== Polar metabolites (HILIC negative mode) in portal vein and cardiac plasma of C57BL/6J mice on chow, high-fat diet, or high-fat diet with vancomycin or metronidazole ==

Male C57BL/6J mice were kept on chow or a 60%-fat diet, with two high-fat groups also receiving vancomycin or metronidazole in their drinking water to disrupt the gut microbiota. Blood was collected from the portal vein, which drains the intestine into the liver, and from the heart, representing systemic circulation. Negative-mode HILIC captures organic acids, bile acids, nucleotides and sugar phosphates, many of which are produced or modified by gut bacteria.

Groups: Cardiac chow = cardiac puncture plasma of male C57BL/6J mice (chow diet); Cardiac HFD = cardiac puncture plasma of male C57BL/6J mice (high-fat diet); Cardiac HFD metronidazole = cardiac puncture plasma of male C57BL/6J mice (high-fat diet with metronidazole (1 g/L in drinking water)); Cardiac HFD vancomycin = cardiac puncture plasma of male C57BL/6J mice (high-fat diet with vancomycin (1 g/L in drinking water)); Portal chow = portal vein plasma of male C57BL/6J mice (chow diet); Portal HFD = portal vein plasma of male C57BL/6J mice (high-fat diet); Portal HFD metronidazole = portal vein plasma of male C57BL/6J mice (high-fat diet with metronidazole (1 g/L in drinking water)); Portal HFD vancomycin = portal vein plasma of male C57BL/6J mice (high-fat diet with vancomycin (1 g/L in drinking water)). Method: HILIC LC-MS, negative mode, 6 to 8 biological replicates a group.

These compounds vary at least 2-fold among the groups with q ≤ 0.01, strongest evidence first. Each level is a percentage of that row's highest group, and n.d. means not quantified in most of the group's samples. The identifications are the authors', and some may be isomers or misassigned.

molecule,Cardiac chow,Cardiac HFD,Cardiac HFD metronidazole,Cardiac HFD vancomycin,Portal chow,Portal HFD,Portal HFD metronidazole,Portal HFD vancomycin
Taurocholic acid,<1,<1,<1,1,12,26,30,100
Taurodeoxycholic acid or Taurochenodeoxycholic acid,2,2,1,2,28,72,52,100
Butyric acid,11,14,9,15,100,47,30,23
2-Isopropylmalic acid,61,10,24,9,100,13,12,15
Eicosapentaenoic acid,100,36,26,32,41,18,13,21
N-Acetylglutamic acid,14,17,18,23,100,96,93,94
UMP,100,88,91,92,26,7,25,19
AMP,96,86,97,100,19,12,15,11
Pentose phosphate,81,86,100,94,37,24,18,23
Hippuric acid,96,14,10,11,100,19,16,13
Aconitic acid,39,37,43,47,73,77,89,100
Arginine,100,83,83,82,40,35,47,42
2-Phosphoglyceric acid,29,39,25,43,95,100,91,87
Aspartic acid,35,45,52,52,100,68,69,66
3-Phosphoglyceric acid,33,34,30,40,93,100,85,100
N-Acetylglutamine,100,48,48,67,100,52,41,50
Glutathione disulfide,31,25,16,40,100,31,17,35
Adonitol or Arabitol,68,46,48,50,100,73,49,59
Hexanoic acid,37,70,56,79,28,100,90,97
Ascorbic acid,100,19,24,14,94,24,25,14
2-Hydroxyglutaric acid,41,56,61,66,73,74,79,100
Mesaconic acid,45,57,62,67,73,74,78,100
Docosapentaenoic acid,80,100,77,90,29,55,47,63
Sebacic acid,56,42,49,50,100,72,62,82
Lactic acid,100,84,87,81,77,56,46,66
3-Methyl-2-oxovaleric acid or 4-Methyl-2-oxovaleric acid,60,77,72,64,30,48,100,83
4-Pyridoxic acid,76,47,53,82,100,75,34,49
Dihydroxyacetone phosphate or Glyceraldehyde 3-phosphate,100,51,53,80,100,55,32,49
Succinic acid,100,92,86,88,100,66,35,62
Corticosterone,62,99,78,100,39,71,41,81
Glutamic acid,45,51,68,66,100,90,77,90
Uridine,98,78,73,88,100,76,40,49
2-Aminooctanoic acid,98,79,100,70,62,62,58,48
Quinolinic acid,46,81,53,78,51,82,50,100

Taurine-conjugated bile acids are found mainly in portal plasma and are highest in vancomycin-treated mice, in line with reduced bacterial deconjugation and first-pass clearance of bile acids by the liver. Butyrate, a bacterial fermentation product, peaks in portal plasma of chow-fed mice, and hippurate, which derives from microbial metabolism of dietary plant compounds, is high at both sites on chow and low under the high-fat diet. Mesaconic acid is highest in portal plasma of vancomycin-treated mice.